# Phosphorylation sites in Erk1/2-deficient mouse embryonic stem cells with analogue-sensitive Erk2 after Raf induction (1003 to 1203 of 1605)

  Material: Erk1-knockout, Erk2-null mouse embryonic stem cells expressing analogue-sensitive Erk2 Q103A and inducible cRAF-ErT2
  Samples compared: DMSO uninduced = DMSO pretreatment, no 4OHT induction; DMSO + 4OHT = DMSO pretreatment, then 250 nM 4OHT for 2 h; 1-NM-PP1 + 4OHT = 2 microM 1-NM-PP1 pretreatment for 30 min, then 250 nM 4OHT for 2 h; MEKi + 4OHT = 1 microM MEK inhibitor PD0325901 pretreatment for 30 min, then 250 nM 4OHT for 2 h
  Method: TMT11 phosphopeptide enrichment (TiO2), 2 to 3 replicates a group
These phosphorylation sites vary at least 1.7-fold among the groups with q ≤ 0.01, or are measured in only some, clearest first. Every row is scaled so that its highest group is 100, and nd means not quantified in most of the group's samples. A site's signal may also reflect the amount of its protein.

Gene,Site,Accession,Description,DMSO uninduced,DMSO + 4OHT,1-NM-PP1 + 4OHT,MEKi + 4OHT
Epha1,S907,Q60750,Ephrin type-A receptor 1,35,100,60,45
Mapt,T653,P10637,Microtubule-associated protein tau,57,41,75,100
PI4KA,S257,P42356,Phosphatidylinositol 4-kinase alpha,62,100,62,46
Eif3b,S111,Q8JZQ9,Eukaryotic translation initiation factor 3 subunit B,37,100,37,47
Srrm1,T600 and/or S602,Q52KI8,Serine/arginine repetitive matrix protein 1,100,82,74,34
Psmf1,S189,Q8BHL8,Proteasome inhibitor PI31 subunit,50,100,54,47
FBXO42,S373,Q6P3S6,F-box only protein 42,53,100,52,42
ATRX,S213,P46100,Transcriptional regulator ATRX,100,56,55,45
Cep170b,S340,Q80U49,Centrosomal protein of 170 kDa protein B,56,44,73,100
Jade1,S834,Q6ZPI0,Protein Jade-1,42,100,63,65
Reps1,S272,O54916,RalBP1-associated Eps domain-containing protein 1,68,100,61,44
Sqstm1,T272,Q64337,Sequestosome-1,45,100,49,47
C2cd5,T339,Q7TPS5,C2 domain-containing protein 5,44,92,92,100
Ect2,S365,Q07139,Protein ECT2,48,43,65,100
Plekha7,S480,Q3UIL6,Pleckstrin homology domain-containing family A member 7,62,100,73,44
CHD4,S1308,Q14839,Chromodomain-helicase-DNA-binding protein 4,100,56,69,42
Srsf5,S90,O35326,Serine/arginine-rich splicing factor 5,36,100,79,59
Bod1l,S2898,E9Q6J5,Biorientation of chromosomes in cell division protein 1-like 1,65,40,61,100
Dtna,S645,Q9D2N4,Dystrobrevin alpha,69,46,73,100
Pdzd4,S495,Q9QY39,PDZ domain-containing protein 4,44,54,69,100
Afdn,S1211,Q9QZQ1,Afadin,54,100,70,50
Pkp4,S511,Q68FH0,Plakophilin-4,59,100,63,44
Champ1,S265,Q8K327,Chromosome alignment-maintaining phosphoprotein 1,100,66,60,37
Ticrr,S1079,Q8BQ33,Treslin,45,62,75,100
Brwd1,S1889,Q921C3,Bromodomain and WD repeat-containing protein 1,38,100,42,53
Dab2ip,S995,Q3UHC7,Disabled homolog 2-interacting protein,57,100,57,53
Tjp2,S205,Q9Z0U1,Tight junction protein 2,100,42,60,67
Zc3h13,S1295,E9Q784,Zinc finger CCCH domain-containing protein 13,100,49,63,42
Mcm4,T101,P49717,DNA replication licensing factor MCM4,100,52,59,46
Tpr,T727,F6ZDS4,Nucleoprotein TPR,49,100,60,73
Bahcc1,S2441,Q3UHR0,BAH and coiled-coil domain-containing protein 1,74,46,86,100
Itpkc,S212,Q7TS72,Inositol-trisphosphate 3-kinase C,40,90,72,100
Thrap3,S253,Q569Z6,Thyroid hormone receptor-associated protein 3,48,100,49,41
Znf521,S605,Q6KAS7,Zinc finger protein 521,52,100,65,50
Kif4,S1002,P33174,Chromosome-associated kinesin KIF4,41,63,64,100
Slc12a6,S1032,Q924N4,Solute carrier family 12 member 6,51,100,58,54
Rtn4,T171,Q99P72,Reticulon-4,48,100,65,73
Usp10,S223,P52479,Ubiquitin carboxyl-terminal hydrolase 10,49,100,68,71
Nab2,S6,Q61127,NGFI-A-binding protein 2,90,100,67,46
Tmpo,S155,Q61033,"Lamina-associated polypeptide 2, isoforms alpha/zeta",100,39,76,66
Cbx3,S99,P23198,Chromobox protein homolog 3,100,80,56,41
Srrm2,T184,Q8BTI8,Serine/arginine repetitive matrix protein 2,100,95,75,39
Arfgef2,S621,A2A5R2,Brefeldin A-inhibited guanine nucleotide-exchange protein 2,57,100,67,46
Srrm2,S248,Q8BTI8,Serine/arginine repetitive matrix protein 2,100,78,65,40
Fam193a,S293,Q8CGI1,Protein FAM193A,51,100,58,54
Cep192,S141,E9Q4Y4,Centrosomal protein 192,49,100,53,49
Mical3,S1171 and/or S1179,Q8CJ19,[F-actin]-monooxygenase MICAL3,46,100,55,56
Fn1,S2475,P11276,Fibronectin,100,70,62,52
Arhgap21,S914,Q6DFV3,Rho GTPase-activating protein 21,47,100,100,66
Baz1b,S374,Q9Z277,Tyrosine-protein kinase BAZ1B,50,100,48,50
SENP2,S333,Q9HC62,Sentrin-specific protease 2,47,100,61,55
Diaph1,S22,O08808,Protein diaphanous homolog 1,42,100,54,58
Rfc1,Y167,P35601,Replication factor C subunit 1,60,100,54,53
Brwd1,S1894,Q921C3,Bromodomain and WD repeat-containing protein 1,39,100,43,54
Camsap3,S334,Q80VC9,Calmodulin-regulated spectrin-associated protein 3,58,100,76,52
Son,S94,Q9QX47,Protein SON,59,100,60,44
Sash1,S805,P59808,SAM and SH3 domain-containing protein 1,100,60,53,42
Frmd8,S20,Q3UFK8,FERM domain-containing protein 8,55,100,92,38
Acaca,S29,Q5SWU9,Acetyl-CoA carboxylase 1,88,53,84,100
VCPIP1,S998,Q96JH7,Deubiquitinating protein VCPIP1,98,49,83,100
Cacna1a,S2329,P97445,Voltage-dependent P/Q-type calcium channel subunit alpha-1A,100,63,52,37
Mycbp2,S2904,Q7TPH6,E3 ubiquitin-protein ligase MYCBP2,100,66,53,39
Pex10,S259,B1AUE5,Peroxisome biogenesis factor 10,100,86,57,37
Mybbp1a,T14,Q7TPV4,Myb-binding protein 1A,43,100,46,36
Bud13,S389 and/or S391 and/or S394,Q8R149,BUD13 homolog,44,100,94,77
Usp10,S364,P52479,Ubiquitin carboxyl-terminal hydrolase 10,49,100,47,43
Ubxn6,S36,Q99PL6,UBX domain-containing protein 6,87,50,92,100
Sgo2a,S185,Q7TSY8,Shugoshin 2A,84,100,70,39
Smarca1,T106,Q6PGB8,SWI/SNF-related matrix-associated actin-dependent regulator of chromatin subfamily A member 1,48,100,52,45
Msh6,S77,P54276,DNA mismatch repair protein Msh6,57,100,55,44
Srrm2,T789,Q8BTI8,Serine/arginine repetitive matrix protein 2,100,73,54,42
Ppp1r12a,T872,Q9DBR7,Protein phosphatase 1 regulatory subunit 12A,100,76,66,40
Mcf2l,S621,Q64096,Guanine nucleotide exchange factor DBS,55,100,64,44
Ess2,S420,O70279,Splicing factor ESS-2 homolog,100,68,56,41
Mki67,S337,E9PVX6,Proliferation marker protein Ki-67,42,100,42,39
Sh3bp5l,S342,Q99LH9,SH3 domain-binding protein 5-like,100,51,49,38
Erc1,S37,Q99MI1,ELKS/Rab6-interacting/CAST family member 1,100,91,42,39
Palb2,S700,Q3U0P1,Partner and localizer of BRCA2,100,84,64,51
Klf8,S338,Q8BLM0,Krueppel-like factor 8,100,87,46,37
Map1b,S1403,P14873,Microtubule-associated protein 1B,79,46,100,83
Ncor1,S1295,Q60974,Nuclear receptor corepressor 1,58,38,76,100
Srrm2,S1535,Q8BTI8,Serine/arginine repetitive matrix protein 2,100,72,54,39
Golga5,S153,Q9QYE6,Golgin subfamily A member 5,50,100,64,57
Osbpl11,T27,Q8CI95,Oxysterol-binding protein-related protein 11,38,53,57,100
Thrap3,S257,Q569Z6,Thyroid hormone receptor-associated protein 3,60,100,68,46
Kmt2a,S2202,P55200,Histone-lysine N-methyltransferase 2A,69,100,59,46
Rasgrp2,S556,Q9QUG9,RAS guanyl-releasing protein 2,58,100,57,51
Tnrc6c,T776,Q3UHC0,Trinucleotide repeat-containing gene 6C protein,100,45,73,46
Ehbp1,S1038,Q69ZW3,EH domain-binding protein 1,42,100,65,48
Tpd52l1,S149,O54818,Tumor protein D53,40,100,87,69
Chaf1b,S422,Q9D0N7,Chromatin assembly factor 1 subunit B,100,68,64,37
Skt,S1686,A2AQ25,Sickle tail protein,55,100,58,58
Nup98,T1069,Q6PFD9,Nuclear pore complex protein Nup98-Nup96,54,100,58,58
Mki67,T1428,E9PVX6,Proliferation marker protein Ki-67,47,93,98,100
Sall1,S824,Q9ER74,Sal-like protein 1,52,41,81,100
SRSF10,S253,O75494,Serine/arginine-rich splicing factor 10,100,58,59,43
CSRP1,S192,P21291,Cysteine and glycine-rich protein 1,54,100,53,48
Atp1a1/Atp1a3/Atp1a2,S722,Q8VDN2,Sodium/potassium-transporting ATPase subunit alpha-1,38,81,77,100
Sema4b,S821,Q62179,Semaphorin-4B,61,48,100,54
Zc3h3,S212,Q8CHP0,Zinc finger CCCH domain-containing protein 3,100,59,55,38
Actn4/Actn2/Actn3/…,S160,P57780,Alpha-actinin-4,43,100,58,56
Tet2,S39,Q4JK59,Methylcytosine dioxygenase TET2,42,41,49,100
Tra2a,S16,Q6PFR5,Transformer-2 protein homolog alpha,100,88,60,43
Zbtb21,S352,E9Q444,Zinc finger and BTB domain containing 21,44,100,51,44
Ahctf1,T1933,Q8CJF7,Protein ELYS,55,100,67,48
ARK2N,S145,Q96B23,Protein ARK2N,100,97,61,44
Ska3,S154,Q8C263,SKA complex subunit 3,54,100,70,59
Map1a,T2182,Q9QYR6,Microtubule-associated protein 1A,48,100,52,49
Atf2,T98,P16951,Cyclic AMP-dependent transcription factor ATF-2,50,100,48,52
Cdk4,S300,P30285,Cyclin-dependent kinase 4,51,100,85,46
Eif3g,S11,Q9Z1D1,Eukaryotic translation initiation factor 3 subunit G,38,100,47,51
RBPMS,T118,Q93062,RNA-binding protein with multiple splicing,55,100,59,45
Zfr,S1054,O88532,Zinc finger RNA-binding protein,55,100,60,47
Mrtfa,S492,Q8K4J6,Myocardin-related transcription factor A,100,44,98,98
Mtfr2,S317,Q8VED8,Mitochondrial fission regulator 2,48,100,50,44
Plekhg3,S1155 and/or S1158,Q4VAC9,Pleckstrin homology domain-containing family G member 3,55,90,100,52
Phc1,S619,Q64028,Polyhomeotic-like protein 1,47,100,58,49
Ahctf1,S1772,Q8CJF7,Protein ELYS,45,42,63,100
Fgd1,S82,P52734,"FYVE, RhoGEF and PH domain-containing protein 1",40,100,70,61
Brd8,S272,Q8R3B7,Bromodomain-containing protein 8,47,100,68,71
Map4k1,S405,P70218,Mitogen-activated protein kinase kinase kinase kinase 1,51,100,62,59
Myo9b,S1302,Q9QY06,Unconventional myosin-IXb,89,51,66,100
Tmem131,S1601,O70472,Transmembrane protein 131,55,100,66,51
Hectd1,S357,Q69ZR2,E3 ubiquitin-protein ligase HECTD1,92,100,57,39
Cep135,S1122,Q6P5D4,Centrosomal protein of 135 kDa,54,100,63,58
Ppp2r5c,S497,Q60996,Serine/threonine-protein phosphatase 2A 56 kDa regulatory subunit gamma isoform,50,100,83,85
Pnkp,T122,Q9JLV6,Bifunctional polynucleotide phosphatase/kinase,53,100,57,50
Dennd1b,T523,Q3U1T9,DENN domain-containing protein 1B,100,66,56,39
Ahctf1,T1769,Q8CJF7,Protein ELYS,44,42,63,100
Med24,S871,Q99K74,Mediator of RNA polymerase II transcription subunit 24,61,100,63,52
Pds5b,S1177,Q4VA53,Sister chromatid cohesion protein PDS5 homolog B,41,100,69,55
Kank3,S159,Q9Z1P7,KN motif and ankyrin repeat domain-containing protein 3,100,83,69,41
Tardbp,S183,Q921F2,TAR DNA-binding protein 43,100,66,63,49
Utrn,S1405,E9Q6R7,Utrophin,66,100,51,45
Baz1b,S1468,Q9Z277,Tyrosine-protein kinase BAZ1B,58,42,54,100
Rbm26,S621,Q6NZN0,RNA-binding protein 26,40,100,40,45
Map1a,S1789,Q9QYR6,Microtubule-associated protein 1A,71,100,65,46
Map3k3,S340,Q61084,Mitogen-activated protein kinase kinase kinase 3,65,100,78,49
Znf521,S608,Q6KAS7,Zinc finger protein 521,48,100,56,41
Sde2,S281,Q8K1J5,Splicing regulator SDE2,100,83,65,46
JUN,S63,P05412,Transcription factor Jun,41,100,53,46
Ptdss2,S12,Q9Z1X2,Phosphatidylserine synthase 2,53,100,66,60
Xrn1,S1382,P97789,5'-3' exoribonuclease 1,48,100,64,64
Afdn,S1143,Q9QZQ1,Afadin,50,100,58,51
Ldlrap1,S198,Q8C142,Low density lipoprotein receptor adapter protein 1,59,100,90,53
Med1,T998,Q925J9,Mediator of RNA polymerase II transcription subunit 1,100,65,65,40
Pdlim1,S144,O70400,PDZ and LIM domain protein 1,50,100,56,48
Irf2bpl,S636,Q8K3X4,Probable E3 ubiquitin-protein ligase IRF2BPL,57,100,57,50
Znrf2,S141 and/or S147,Q71FD5,E3 ubiquitin-protein ligase ZNRF2,44,85,84,100
Arid2,S1385,E9Q7E2,AT-rich interactive domain-containing protein 2,58,100,49,39
Srrm2,S1397,Q8BTI8,Serine/arginine repetitive matrix protein 2,88,100,64,46
Retreg3,S26,Q9CQV4,Reticulophagy regulator 3,76,100,78,47
Tsc22d4,S165,Q9EQN3,TSC22 domain family protein 4,100,46,64,87
Stk10,S449 and/or S454,O55098,Serine/threonine-protein kinase 10,43,44,67,100
ATL1,S10,Q8WXF7,Atlastin-1,66,100,67,48
Smarca5,S136,Q91ZW3,SWI/SNF-related matrix-associated actin-dependent regulator of chromatin subfamily A member 5,48,100,61,51
Znf638,S1569,Q61464,Zinc finger protein 638,42,100,55,63
Add1,T610,Q9QYC0,Alpha-adducin,47,77,60,100
Rarg,S437,P18911,Retinoic acid receptor gamma,100,64,55,45
Pcnt,S1437,P48725,Pericentrin,60,100,65,49
DMAP1,S454,Q9NPF5,DNA methyltransferase 1-associated protein 1,100,92,65,45
Btbd10,S92,Q80X66,BTB/POZ domain-containing protein 10,100,92,63,40
Map2k4,S78,P47809,Dual specificity mitogen-activated protein kinase kinase 4,40,100,42,54
Tpr,T2205,F6ZDS4,Nucleoprotein TPR,52,100,63,54
Synrg,S576,Q5SV85,Synergin gamma,40,100,55,41
Mga,S277,A2AWL7,MAX gene-associated protein,41,100,46,45
Shroom3,S1217,Q9QXN0,Protein Shroom3,53,100,65,48
Cdc5l,T355,Q6A068,Cell division cycle 5-like protein,100,59,51,42
Lbr,S88,Q3U9G9,Delta(14)-sterol reductase LBR,100,44,54,42
Epb41,S87,P48193,Protein 4.1,47,70,85,100
E2f8,S412,Q58FA4,Transcription factor E2F8,86,43,81,100
Trim28,S473,Q62318,Transcription intermediary factor 1-beta,85,100,60,42
Mta1,T382,Q8K4B0,Metastasis-associated protein MTA1,44,100,47,46
Asap1,S854 and/or S858,Q9QWY8,"Arf-GAP with SH3 domain, ANK repeat and PH domain-containing protein 1",54,100,83,46
Kdm3b,S552,Q6ZPY7,Lysine-specific demethylase 3B,100,49,63,67
Arfgef2,S624,A2A5R2,Brefeldin A-inhibited guanine nucleotide-exchange protein 2,47,100,71,55
Slx4,S154,Q6P1D7,Structure-specific endonuclease subunit SLX4,100,63,66,45
Garre1,T940,Q8C5X1,Granule associated Rac and RHOG effector 1,44,100,79,57
Ripk2,S178,P58801,Receptor-interacting serine/threonine-protein kinase 2,91,100,53,99
ARK2N,S143,Q96B23,Protein ARK2N,99,100,70,50
Ehmt2,S285 and/or S289,Q9Z148,Histone-lysine N-methyltransferase EHMT2,48,100,60,54
Nck1,S96,Q99M51,SH2/SH3 adapter protein Nck1,56,100,68,46
Hnrnpa1,S199,P49312,Heterogeneous nuclear ribonucleoprotein A1,100,68,63,49
Mybl2,T479,P48972,Myb-related protein B,47,58,79,100
Klc3,S506,Q91W40,Kinesin light chain 3,49,100,56,48
Enah,S144,Q03173,Protein enabled homolog,53,100,90,85
Setd1a,S1160,E9PYH6,Histone-lysine N-methyltransferase SETD1A,62,100,57,48
Pxn,S83,Q8VI36,Paxillin,61,100,80,44
R3HDM1/ARPP21,S282,E9Q9Q2,R3H domain-containing protein 1,48,100,62,60
Tgfbrap1,S853,Q3UR70,Transforming growth factor-beta receptor-associated protein 1,61,100,56,43
Acaca,S5,Q5SWU9,Acetyl-CoA carboxylase 1,51,100,62,62
Mark2,S390,Q05512,Serine/threonine-protein kinase MARK2,48,51,66,100
SRGAP3,S919,O43295,SLIT-ROBO Rho GTPase-activating protein 3,56,92,100,49
Rab3il1,S180,Q8VDV3,Guanine nucleotide exchange factor for Rab-3A,50,100,61,65
Camsap3,S1077 and/or S1083,Q80VC9,Calmodulin-regulated spectrin-associated protein 3,51,100,65,52
Tacc2,S763,Q9JJG0,Transforming acidic coiled-coil-containing protein 2,42,100,63,62
Crtc2,T459,Q3U182,CREB-regulated transcription coactivator 2,49,100,76,51
Jund,S253,P15066,Transcription factor JunD,73,100,72,47
Brwd1,S1718,Q921C3,Bromodomain and WD repeat-containing protein 1,47,53,62,100
Wrnip1,S465,Q91XU0,ATPase WRNIP1,100,79,66,44
MB21D2,S439,Q8IYB1,Nucleotidyltransferase MB21D2,100,71,43,41